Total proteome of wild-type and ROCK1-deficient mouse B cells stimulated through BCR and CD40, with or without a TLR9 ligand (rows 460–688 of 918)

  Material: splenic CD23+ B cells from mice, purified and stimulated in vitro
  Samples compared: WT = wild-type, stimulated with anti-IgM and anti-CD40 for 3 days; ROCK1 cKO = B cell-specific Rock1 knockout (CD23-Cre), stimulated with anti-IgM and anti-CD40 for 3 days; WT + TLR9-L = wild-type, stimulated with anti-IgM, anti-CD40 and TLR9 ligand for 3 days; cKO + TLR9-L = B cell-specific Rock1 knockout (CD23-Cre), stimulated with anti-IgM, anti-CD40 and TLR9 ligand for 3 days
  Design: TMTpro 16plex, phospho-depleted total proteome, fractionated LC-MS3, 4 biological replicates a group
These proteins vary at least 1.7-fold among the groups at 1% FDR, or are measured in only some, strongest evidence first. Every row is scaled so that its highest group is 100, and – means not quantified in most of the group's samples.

  Elof1 | WT = 14, ROCK1 cKO = 97, WT + TLR9-L = 25, cKO + TLR9-L = 100
  Abca3 | WT = 44, ROCK1 cKO = 43, WT + TLR9-L = 100, cKO + TLR9-L = 85
  Basp1 | WT = 35, ROCK1 cKO = 46, WT + TLR9-L = 94, cKO + TLR9-L = 100
  Zng1 | WT = 57, ROCK1 cKO = 58, WT + TLR9-L = 100, cKO + TLR9-L = 97
  Fdps | WT = 53, ROCK1 cKO = 52, WT + TLR9-L = 100, cKO + TLR9-L = 91
  Ticam2 | WT = 100, ROCK1 cKO = 91, WT + TLR9-L = 52, cKO + TLR9-L = 47
  Pelo | WT = 58, ROCK1 cKO = 55, WT + TLR9-L = 100, cKO + TLR9-L = 93
  Gars1 | WT = 55, ROCK1 cKO = 54, WT + TLR9-L = 100, cKO + TLR9-L = 99
  Q8C708, Transmembrane protein C16orf54 homolog | WT = 54, ROCK1 cKO = 45, WT + TLR9-L = 100, cKO + TLR9-L = 90
  Capg | WT = 100, ROCK1 cKO = 100, WT + TLR9-L = 59, cKO + TLR9-L = 58
  Atg16l2 | WT = 95, ROCK1 cKO = 100, WT + TLR9-L = 56, cKO + TLR9-L = 57
  Pnpla2 | WT = 55, ROCK1 cKO = 55, WT + TLR9-L = 96, cKO + TLR9-L = 100
  Slc7a1 | WT = 50, ROCK1 cKO = 53, WT + TLR9-L = 98, cKO + TLR9-L = 100
  Bach2 | WT = 57, ROCK1 cKO = 57, WT + TLR9-L = 100, cKO + TLR9-L = 97
  Bmf | WT = 47, ROCK1 cKO = 42, WT + TLR9-L = 98, cKO + TLR9-L = 100
  Vmp1 | WT = 48, ROCK1 cKO = 51, WT + TLR9-L = 98, cKO + TLR9-L = 100
  Map3k5 | WT = 54, ROCK1 cKO = 54, WT + TLR9-L = 98, cKO + TLR9-L = 100
  Cfp | WT = 82, ROCK1 cKO = 100, WT + TLR9-L = 33, cKO + TLR9-L = 39
  Oma1 | WT = 100, ROCK1 cKO = 98, WT + TLR9-L = 48, cKO + TLR9-L = 48
  Slc27a1 | WT = 53, ROCK1 cKO = 48, WT + TLR9-L = 100, cKO + TLR9-L = 87
  Slc1a4 | WT = 43, ROCK1 cKO = 46, WT + TLR9-L = 100, cKO + TLR9-L = 100
  Ier5 | WT = 97, ROCK1 cKO = 100, WT + TLR9-L = 39, cKO + TLR9-L = 42
  Pgk1 | WT = 49, ROCK1 cKO = 51, WT + TLR9-L = 95, cKO + TLR9-L = 100
  Ttpal | WT = 50, ROCK1 cKO = 49, WT + TLR9-L = 100, cKO + TLR9-L = 100
  Hspbp1 | WT = 96, ROCK1 cKO = 100, WT + TLR9-L = 45, cKO + TLR9-L = 45
  Cuedc2 | WT = 100, ROCK1 cKO = 91, WT + TLR9-L = 51, cKO + TLR9-L = 50
  Tubb2a | WT = 77, ROCK1 cKO = 100, WT + TLR9-L = 42, cKO + TLR9-L = 48
  Clcn3 | WT = 51, ROCK1 cKO = 50, WT + TLR9-L = 100, cKO + TLR9-L = 99
  Rabgef1 | WT = 100, ROCK1 cKO = 93, WT + TLR9-L = 59, cKO + TLR9-L = 56
  Itgav | WT = 50, ROCK1 cKO = 53, WT + TLR9-L = 100, cKO + TLR9-L = 96
  Kdm4b | WT = 54, ROCK1 cKO = 53, WT + TLR9-L = 100, cKO + TLR9-L = 94
  Filip1l | WT = 100, ROCK1 cKO = 92, WT + TLR9-L = 49, cKO + TLR9-L = 49
  Ppp3cc | WT = 58, ROCK1 cKO = 52, WT + TLR9-L = 100, cKO + TLR9-L = 94
  Pkm | WT = 53, ROCK1 cKO = 53, WT + TLR9-L = 98, cKO + TLR9-L = 100
  Nfxl1 | WT = 50, ROCK1 cKO = 54, WT + TLR9-L = 88, cKO + TLR9-L = 100
  Lactb2 | WT = 51, ROCK1 cKO = 55, WT + TLR9-L = 100, cKO + TLR9-L = 100
  Fam120c | WT = 100, ROCK1 cKO = 100, WT + TLR9-L = 58, cKO + TLR9-L = 57
  B3glct | WT = 96, ROCK1 cKO = 100, WT + TLR9-L = 51, cKO + TLR9-L = 56
  Naga | WT = 62, ROCK1 cKO = 53, WT + TLR9-L = 100, cKO + TLR9-L = 90
  Q920E6, Pterin-mimicking anti-idiotope kappa chain variable region | WT = 50, ROCK1 cKO = 47, WT + TLR9-L = 92, cKO + TLR9-L = 100
  Grhpr | WT = 56, ROCK1 cKO = 48, WT + TLR9-L = 100, cKO + TLR9-L = 91
  Ly6d | WT = 56, ROCK1 cKO = 50, WT + TLR9-L = 100, cKO + TLR9-L = 92
  Tpi1 | WT = 55, ROCK1 cKO = 51, WT + TLR9-L = 100, cKO + TLR9-L = 96
  Parp3 | WT = 99, ROCK1 cKO = 100, WT + TLR9-L = 53, cKO + TLR9-L = 56
  Egln1 | WT = 52, ROCK1 cKO = 49, WT + TLR9-L = 100, cKO + TLR9-L = 99
  Ndc80 | WT = 81, ROCK1 cKO = 100, WT + TLR9-L = 47, cKO + TLR9-L = 44
  Cd180 | WT = 100, ROCK1 cKO = 100, WT + TLR9-L = 53, cKO + TLR9-L = 55
  Mlkl | WT = 47, ROCK1 cKO = 50, WT + TLR9-L = 100, cKO + TLR9-L = 100
  Aff3 | WT = 99, ROCK1 cKO = 100, WT + TLR9-L = 56, cKO + TLR9-L = 57
  Oxa1l | WT = 97, ROCK1 cKO = 100, WT + TLR9-L = 48, cKO + TLR9-L = 48
  Ice2 | WT = 92, ROCK1 cKO = 100, WT + TLR9-L = 57, cKO + TLR9-L = 57
  Itm2c | WT = 50, ROCK1 cKO = 53, WT + TLR9-L = 100, cKO + TLR9-L = 100
  Mtch1 | WT = 100, ROCK1 cKO = 92, WT + TLR9-L = 54, cKO + TLR9-L = 49
  C3 | WT = 42, ROCK1 cKO = 45, WT + TLR9-L = 93, cKO + TLR9-L = 100
  Zfp362 | WT = 87, ROCK1 cKO = 100, WT + TLR9-L = 50, cKO + TLR9-L = 56
  Prodh | WT = 47, ROCK1 cKO = 44, WT + TLR9-L = 100, cKO + TLR9-L = 96
  Usp1 | WT = 85, ROCK1 cKO = 100, WT + TLR9-L = 52, cKO + TLR9-L = 54
  Dgka | WT = 61, ROCK1 cKO = 50, WT + TLR9-L = 100, cKO + TLR9-L = 96
  Arhgap24 | WT = 100, ROCK1 cKO = 91, WT + TLR9-L = 51, cKO + TLR9-L = 56
  P2rx4 | WT = 100, ROCK1 cKO = 98, WT + TLR9-L = 56, cKO + TLR9-L = 58
  Pdk1 | WT = 54, ROCK1 cKO = 41, WT + TLR9-L = 100, cKO + TLR9-L = 98
  Pts | WT = 100, ROCK1 cKO = 94, WT + TLR9-L = 49, cKO + TLR9-L = 53
  Sfxn3 | WT = 100, ROCK1 cKO = 84, WT + TLR9-L = 57, cKO + TLR9-L = 47
  Gstm1 | WT = 56, ROCK1 cKO = 50, WT + TLR9-L = 100, cKO + TLR9-L = 97
  Pim2 | WT = 39, ROCK1 cKO = 42, WT + TLR9-L = 92, cKO + TLR9-L = 100
  Arl5c | WT = 48, ROCK1 cKO = 48, WT + TLR9-L = 100, cKO + TLR9-L = 88
  Xndc1 | WT = 94, ROCK1 cKO = 100, WT + TLR9-L = 48, cKO + TLR9-L = 52
  Trak2 | WT = 47, ROCK1 cKO = 38, WT + TLR9-L = 100, cKO + TLR9-L = 99
  Man2b1 | WT = 56, ROCK1 cKO = 50, WT + TLR9-L = 100, cKO + TLR9-L = 90
  Pou2f2 | WT = 56, ROCK1 cKO = 54, WT + TLR9-L = 100, cKO + TLR9-L = 93
  Nsmaf | WT = 100, ROCK1 cKO = 96, WT + TLR9-L = 59, cKO + TLR9-L = 57
  Clybl | WT = 55, ROCK1 cKO = 49, WT + TLR9-L = 100, cKO + TLR9-L = 96
  Cpt2 | WT = 57, ROCK1 cKO = 52, WT + TLR9-L = 97, cKO + TLR9-L = 100
  Aldh1l2 | WT = 41, ROCK1 cKO = 45, WT + TLR9-L = 100, cKO + TLR9-L = 89
  Cltb | WT = 49, ROCK1 cKO = 45, WT + TLR9-L = 99, cKO + TLR9-L = 100
  Appl1 | WT = 100, ROCK1 cKO = 98, WT + TLR9-L = 56, cKO + TLR9-L = 57
  Hmgn3 | WT = 97, ROCK1 cKO = 100, WT + TLR9-L = 45, cKO + TLR9-L = 49
  Hdac6 | WT = 63, ROCK1 cKO = 57, WT + TLR9-L = 100, cKO + TLR9-L = 96
  Nedd4 | WT = 49, ROCK1 cKO = 46, WT + TLR9-L = 100, cKO + TLR9-L = 92
  Nt5dc2 | WT = 56, ROCK1 cKO = 49, WT + TLR9-L = 100, cKO + TLR9-L = 98
  Klhl6 | WT = 52, ROCK1 cKO = 48, WT + TLR9-L = 93, cKO + TLR9-L = 100
  Cdca2 | WT = 80, ROCK1 cKO = 100, WT + TLR9-L = 45, cKO + TLR9-L = 49
  Slc31a1 | WT = 58, ROCK1 cKO = 46, WT + TLR9-L = 100, cKO + TLR9-L = 87
  Fbxo21 | WT = 55, ROCK1 cKO = 43, WT + TLR9-L = 96, cKO + TLR9-L = 100
  Stat3 | WT = 56, ROCK1 cKO = 59, WT + TLR9-L = 95, cKO + TLR9-L = 100
  Bin1 | WT = 97, ROCK1 cKO = 100, WT + TLR9-L = 56, cKO + TLR9-L = 57
  Samd9l | WT = 56, ROCK1 cKO = 53, WT + TLR9-L = 100, cKO + TLR9-L = 95
  Apip | WT = 100, ROCK1 cKO = 94, WT + TLR9-L = 54, cKO + TLR9-L = 55
  Prkca | WT = 100, ROCK1 cKO = 100, WT + TLR9-L = 54, cKO + TLR9-L = 57
  Shisa8 | WT = 96, ROCK1 cKO = 100, WT + TLR9-L = 48, cKO + TLR9-L = 42
  Agl | WT = 56, ROCK1 cKO = 57, WT + TLR9-L = 99, cKO + TLR9-L = 100
  Gm43738 | WT = 60, ROCK1 cKO = 57, WT + TLR9-L = 100, cKO + TLR9-L = 92
  Srek1ip1 | WT = 86, ROCK1 cKO = 100, WT + TLR9-L = 49, cKO + TLR9-L = 64
  Ska3 | WT = 89, ROCK1 cKO = 100, WT + TLR9-L = 42, cKO + TLR9-L = 45
  Gripap1 | WT = 100, ROCK1 cKO = 93, WT + TLR9-L = 60, cKO + TLR9-L = 57
  Cnn2 | WT = 100, ROCK1 cKO = 90, WT + TLR9-L = 59, cKO + TLR9-L = 52
  Slco4a1 | WT = 41, ROCK1 cKO = 41, WT + TLR9-L = 90, cKO + TLR9-L = 100
  Zranb3 | WT = 94, ROCK1 cKO = 100, WT + TLR9-L = 57, cKO + TLR9-L = 57
  Zwint | WT = 98, ROCK1 cKO = 100, WT + TLR9-L = 57, cKO + TLR9-L = 55
  Cnnm3 | WT = 100, ROCK1 cKO = 100, WT + TLR9-L = 55, cKO + TLR9-L = 52
  Papss2 | WT = 44, ROCK1 cKO = 52, WT + TLR9-L = 92, cKO + TLR9-L = 100
  Rnase6 | WT = 97, ROCK1 cKO = 100, WT + TLR9-L = 32, cKO + TLR9-L = 52
  Baz2a | WT = 58, ROCK1 cKO = 58, WT + TLR9-L = 100, cKO + TLR9-L = 99
  Leo1 | WT = 93, ROCK1 cKO = 100, WT + TLR9-L = 57, cKO + TLR9-L = 61
  Krcc1 | WT = 97, ROCK1 cKO = 100, WT + TLR9-L = 52, cKO + TLR9-L = 57
  Lonp1 | WT = 55, ROCK1 cKO = 52, WT + TLR9-L = 100, cKO + TLR9-L = 99
  Cep57 | WT = 100, ROCK1 cKO = 95, WT + TLR9-L = 52, cKO + TLR9-L = 53
  Mfsd6 | WT = 49, ROCK1 cKO = 48, WT + TLR9-L = 100, cKO + TLR9-L = 86
  Gk | WT = 53, ROCK1 cKO = 54, WT + TLR9-L = 100, cKO + TLR9-L = 89
  Cdkn1b | WT = 53, ROCK1 cKO = 47, WT + TLR9-L = 100, cKO + TLR9-L = 96
  Rilpl2 | WT = 71, ROCK1 cKO = 100, WT + TLR9-L = 37, cKO + TLR9-L = 52
  A0A2S0DFH5, Anti-HIV fusion peptide monocolonal anitbody light chain vFP5.01 | WT = 58, ROCK1 cKO = 46, WT + TLR9-L = 100, cKO + TLR9-L = 87
  Uap1l1 | WT = 100, ROCK1 cKO = 96, WT + TLR9-L = 57, cKO + TLR9-L = 58
  Phykpl | WT = 68, ROCK1 cKO = 56, WT + TLR9-L = 99, cKO + TLR9-L = 100
  Tcp11l2 | WT = 55, ROCK1 cKO = 43, WT + TLR9-L = 100, cKO + TLR9-L = 92
  Trim14 | WT = 100, ROCK1 cKO = 89, WT + TLR9-L = 53, cKO + TLR9-L = 55
  Gale | WT = 56, ROCK1 cKO = 56, WT + TLR9-L = 100, cKO + TLR9-L = 100
  Phc2 | WT = 100, ROCK1 cKO = 93, WT + TLR9-L = 57, cKO + TLR9-L = 53
  Samtor | WT = 92, ROCK1 cKO = 100, WT + TLR9-L = 55, cKO + TLR9-L = 52
  Gvin-ps7 | WT = 49, ROCK1 cKO = 46, WT + TLR9-L = 100, cKO + TLR9-L = 92
  Wdr53 | WT = 88, ROCK1 cKO = 100, WT + TLR9-L = 52, cKO + TLR9-L = 58
  Foxo1 | WT = 55, ROCK1 cKO = 52, WT + TLR9-L = 100, cKO + TLR9-L = 91
  Asf1b | WT = 96, ROCK1 cKO = 100, WT + TLR9-L = 50, cKO + TLR9-L = 52
  Cpox | WT = 48, ROCK1 cKO = 50, WT + TLR9-L = 84, cKO + TLR9-L = 100
  Hsd17b7 | WT = 48, ROCK1 cKO = 50, WT + TLR9-L = 100, cKO + TLR9-L = 92
  Nfic | WT = 94, ROCK1 cKO = 100, WT + TLR9-L = 55, cKO + TLR9-L = 51
  EG433182 | WT = 57, ROCK1 cKO = 55, WT + TLR9-L = 100, cKO + TLR9-L = 97
  Mbnl2 | WT = 44, ROCK1 cKO = 41, WT + TLR9-L = 100, cKO + TLR9-L = 93
  Atxn1 | WT = 91, ROCK1 cKO = 100, WT + TLR9-L = 56, cKO + TLR9-L = 63
  Pdpr | WT = 100, ROCK1 cKO = 93, WT + TLR9-L = 54, cKO + TLR9-L = 56
  Nt5dc1 | WT = 94, ROCK1 cKO = 100, WT + TLR9-L = 57, cKO + TLR9-L = 62
  Itpr3 | WT = 58, ROCK1 cKO = 50, WT + TLR9-L = 100, cKO + TLR9-L = 91
  Abcg2 | WT = 36, ROCK1 cKO = 46, WT + TLR9-L = 100, cKO + TLR9-L = 88
  Ly86 | WT = 100, ROCK1 cKO = 92, WT + TLR9-L = 55, cKO + TLR9-L = 52
  Ccdc88a | WT = 91, ROCK1 cKO = 100, WT + TLR9-L = 53, cKO + TLR9-L = 51
  D17H6S56E-5 | WT = 99, ROCK1 cKO = 100, WT + TLR9-L = 47, cKO + TLR9-L = 44
  Orc6 | WT = 83, ROCK1 cKO = 100, WT + TLR9-L = 47, cKO + TLR9-L = 49
  Anxa2 | WT = 46, ROCK1 cKO = 52, WT + TLR9-L = 100, cKO + TLR9-L = 90
  Serpinf1 | WT = 45, ROCK1 cKO = 49, WT + TLR9-L = 79, cKO + TLR9-L = 100
  Dennd4b | WT = 100, ROCK1 cKO = 97, WT + TLR9-L = 57, cKO + TLR9-L = 61
  Snx10 | WT = 46, ROCK1 cKO = 52, WT + TLR9-L = 93, cKO + TLR9-L = 100
  Cks2 | WT = 91, ROCK1 cKO = 100, WT + TLR9-L = 29, cKO + TLR9-L = 55
  Rfx7 | WT = 100, ROCK1 cKO = 97, WT + TLR9-L = 58, cKO + TLR9-L = 61
  Pik3c2b | WT = 59, ROCK1 cKO = 53, WT + TLR9-L = 100, cKO + TLR9-L = 99
  Stk3 | WT = 56, ROCK1 cKO = 59, WT + TLR9-L = 94, cKO + TLR9-L = 100
  Gys1 | WT = 60, ROCK1 cKO = 54, WT + TLR9-L = 100, cKO + TLR9-L = 94
  Sap30l | WT = 98, ROCK1 cKO = 100, WT + TLR9-L = 54, cKO + TLR9-L = 59
  Tpx2 | WT = 77, ROCK1 cKO = 100, WT + TLR9-L = 44, cKO + TLR9-L = 45
  Pdxp | WT = 59, ROCK1 cKO = 51, WT + TLR9-L = 100, cKO + TLR9-L = 84
  Clic4 | WT = 55, ROCK1 cKO = 55, WT + TLR9-L = 92, cKO + TLR9-L = 100
  Adarb1 | WT = 96, ROCK1 cKO = 100, WT + TLR9-L = 43, cKO + TLR9-L = 46
  Atp2a1 | WT = 54, ROCK1 cKO = 52, WT + TLR9-L = 100, cKO + TLR9-L = 86
  Fah | WT = 55, ROCK1 cKO = 51, WT + TLR9-L = 90, cKO + TLR9-L = 100
  Clspn | WT = 92, ROCK1 cKO = 100, WT + TLR9-L = 51, cKO + TLR9-L = 55
  Pfkfb3 | WT = 92, ROCK1 cKO = 100, WT + TLR9-L = 58, cKO + TLR9-L = 61
  Nedd4l | WT = 60, ROCK1 cKO = 55, WT + TLR9-L = 97, cKO + TLR9-L = 100
  Stk39 | WT = 77, ROCK1 cKO = 100, WT + TLR9-L = 39, cKO + TLR9-L = 44
  Slfn2 | WT = 100, ROCK1 cKO = 99, WT + TLR9-L = 56, cKO + TLR9-L = 61
  Pdp1 | WT = 100, ROCK1 cKO = 94, WT + TLR9-L = 54, cKO + TLR9-L = 51
  Dennd11 | WT = 52, ROCK1 cKO = 55, WT + TLR9-L = 100, cKO + TLR9-L = 96
  Trp53inp1 | WT = 48, ROCK1 cKO = 47, WT + TLR9-L = 91, cKO + TLR9-L = 100
  Pptc7 | WT = 100, ROCK1 cKO = 93, WT + TLR9-L = 50, cKO + TLR9-L = 52
  Mfge8 | WT = 50, ROCK1 cKO = 57, WT + TLR9-L = 93, cKO + TLR9-L = 100
  Clec12a | WT = 41, ROCK1 cKO = 38, WT + TLR9-L = 100, cKO + TLR9-L = 98
  Acbd5 | WT = 53, ROCK1 cKO = 53, WT + TLR9-L = 100, cKO + TLR9-L = 92
  Ice1 | WT = 89, ROCK1 cKO = 100, WT + TLR9-L = 54, cKO + TLR9-L = 58
  Spc25 | WT = 87, ROCK1 cKO = 100, WT + TLR9-L = 52, cKO + TLR9-L = 53
  Cd55 | WT = 49, ROCK1 cKO = 48, WT + TLR9-L = 100, cKO + TLR9-L = 94
  Gsn | WT = 100, ROCK1 cKO = 96, WT + TLR9-L = 53, cKO + TLR9-L = 51
  Tbcc | WT = 100, ROCK1 cKO = 96, WT + TLR9-L = 63, cKO + TLR9-L = 58
  Mix23 | WT = 61, ROCK1 cKO = 56, WT + TLR9-L = 100, cKO + TLR9-L = 93
  Sh3pxd2a | WT = 64, ROCK1 cKO = 52, WT + TLR9-L = 100, cKO + TLR9-L = 89
  Rab30 | WT = 96, ROCK1 cKO = 100, WT + TLR9-L = 48, cKO + TLR9-L = 56
  Fhod1 | WT = 84, ROCK1 cKO = 100, WT + TLR9-L = 58, cKO + TLR9-L = 69
  Dnase2a | WT = 96, ROCK1 cKO = 100, WT + TLR9-L = 44, cKO + TLR9-L = 45
  Pld4 | WT = 100, ROCK1 cKO = 89, WT + TLR9-L = 50, cKO + TLR9-L = 54
  Timeless | WT = 92, ROCK1 cKO = 100, WT + TLR9-L = 57, cKO + TLR9-L = 58
  Desi2 | WT = 56, ROCK1 cKO = 55, WT + TLR9-L = 96, cKO + TLR9-L = 100
  Pkmyt1 | WT = 86, ROCK1 cKO = 100, WT + TLR9-L = 51, cKO + TLR9-L = 46
  Tyw3 | WT = 100, ROCK1 cKO = 93, WT + TLR9-L = 61, cKO + TLR9-L = 55
  Plekha1 | WT = 100, ROCK1 cKO = 100, WT + TLR9-L = 54, cKO + TLR9-L = 56
  Stxbp1 | WT = 57, ROCK1 cKO = 59, WT + TLR9-L = 100, cKO + TLR9-L = 92
  Gsr | WT = 50, ROCK1 cKO = 52, WT + TLR9-L = 100, cKO + TLR9-L = 100
  Crtc1 | WT = 100, ROCK1 cKO = 78, WT + TLR9-L = 49, cKO + TLR9-L = 46
  Dhx40 | WT = 49, ROCK1 cKO = 58, WT + TLR9-L = 95, cKO + TLR9-L = 100
  Ilvbl | WT = 85, ROCK1 cKO = 100, WT + TLR9-L = 53, cKO + TLR9-L = 62
  Hivep2 | WT = 64, ROCK1 cKO = 51, WT + TLR9-L = 100, cKO + TLR9-L = 93
  Sorl1 | WT = 100, ROCK1 cKO = 90, WT + TLR9-L = 62, cKO + TLR9-L = 57
  Pstk | WT = 62, ROCK1 cKO = 58, WT + TLR9-L = 100, cKO + TLR9-L = 97
  Fth1 | WT = 45, ROCK1 cKO = 40, WT + TLR9-L = 80, cKO + TLR9-L = 100
  Fam162a | WT = 60, ROCK1 cKO = 45, WT + TLR9-L = 100, cKO + TLR9-L = 82
  Slc44a1 | WT = 93, ROCK1 cKO = 100, WT + TLR9-L = 55, cKO + TLR9-L = 60
  Tapbpl | WT = 100, ROCK1 cKO = 96, WT + TLR9-L = 52, cKO + TLR9-L = 56
  Acss1 | WT = 56, ROCK1 cKO = 47, WT + TLR9-L = 99, cKO + TLR9-L = 100
  Nfkbie | WT = 100, ROCK1 cKO = 97, WT + TLR9-L = 57, cKO + TLR9-L = 57
  Idua | WT = 52, ROCK1 cKO = 53, WT + TLR9-L = 97, cKO + TLR9-L = 100
  P4ha1 | WT = 49, ROCK1 cKO = 51, WT + TLR9-L = 100, cKO + TLR9-L = 99
  Bpnt2 | WT = 98, ROCK1 cKO = 100, WT + TLR9-L = 52, cKO + TLR9-L = 49
  Siglec10 | WT = 100, ROCK1 cKO = 96, WT + TLR9-L = 49, cKO + TLR9-L = 54
  Emd | WT = 100, ROCK1 cKO = 97, WT + TLR9-L = 51, cKO + TLR9-L = 54
  Akap12 | WT = 46, ROCK1 cKO = 47, WT + TLR9-L = 93, cKO + TLR9-L = 100
  Knstrn | WT = 98, ROCK1 cKO = 100, WT + TLR9-L = 46, cKO + TLR9-L = 51
  Lsp1 | WT = 100, ROCK1 cKO = 95, WT + TLR9-L = 56, cKO + TLR9-L = 55
  Rasa3 | WT = 58, ROCK1 cKO = 50, WT + TLR9-L = 97, cKO + TLR9-L = 100
  Mef2c | WT = 96, ROCK1 cKO = 100, WT + TLR9-L = 50, cKO + TLR9-L = 56
  Bcl7a | WT = 55, ROCK1 cKO = 57, WT + TLR9-L = 100, cKO + TLR9-L = 94
  Incenp | WT = 80, ROCK1 cKO = 100, WT + TLR9-L = 50, cKO + TLR9-L = 54
  scFv | WT = 50, ROCK1 cKO = 51, WT + TLR9-L = 99, cKO + TLR9-L = 100
  Pi4k2b | WT = 45, ROCK1 cKO = 51, WT + TLR9-L = 97, cKO + TLR9-L = 100
  Shmt2 | WT = 54, ROCK1 cKO = 61, WT + TLR9-L = 87, cKO + TLR9-L = 100
  Mif | WT = 55, ROCK1 cKO = 49, WT + TLR9-L = 100, cKO + TLR9-L = 86
  Phf11b | WT = 96, ROCK1 cKO = 100, WT + TLR9-L = 54, cKO + TLR9-L = 51
  Cerk | WT = 51, ROCK1 cKO = 63, WT + TLR9-L = 86, cKO + TLR9-L = 100
  Dap | WT = 58, ROCK1 cKO = 44, WT + TLR9-L = 100, cKO + TLR9-L = 86
  Fcrla | WT = 96, ROCK1 cKO = 100, WT + TLR9-L = 54, cKO + TLR9-L = 60
  Ttk | WT = 80, ROCK1 cKO = 100, WT + TLR9-L = 50, cKO + TLR9-L = 50
  Camk2a | WT = 90, ROCK1 cKO = 100, WT + TLR9-L = 47, cKO + TLR9-L = 55
  Gpx4 | WT = 48, ROCK1 cKO = 49, WT + TLR9-L = 81, cKO + TLR9-L = 100
  Taf9b | WT = 100, ROCK1 cKO = 91, WT + TLR9-L = 62, cKO + TLR9-L = 56
  Cbx6 | WT = 90, ROCK1 cKO = 100, WT + TLR9-L = 51, cKO + TLR9-L = 51
  Ripor1 | WT = 62, ROCK1 cKO = 56, WT + TLR9-L = 100, cKO + TLR9-L = 96
  Lpp | WT = 53, ROCK1 cKO = 49, WT + TLR9-L = 100, cKO + TLR9-L = 100
  Cxcr5 | WT = 60, ROCK1 cKO = 52, WT + TLR9-L = 96, cKO + TLR9-L = 100
  Wdhd1 | WT = 95, ROCK1 cKO = 100, WT + TLR9-L = 56, cKO + TLR9-L = 57
  Pacs2 | WT = 96, ROCK1 cKO = 100, WT + TLR9-L = 54, cKO + TLR9-L = 57
  Znf385a | WT = 91, ROCK1 cKO = 100, WT + TLR9-L = 52, cKO + TLR9-L = 53
  Nnt | WT = 100, ROCK1 cKO = 93, WT + TLR9-L = 62, cKO + TLR9-L = 57
  Atp8a1 | WT = 65, ROCK1 cKO = 56, WT + TLR9-L = 100, cKO + TLR9-L = 89
  Wdr90 | WT = 92, ROCK1 cKO = 100, WT + TLR9-L = 58, cKO + TLR9-L = 57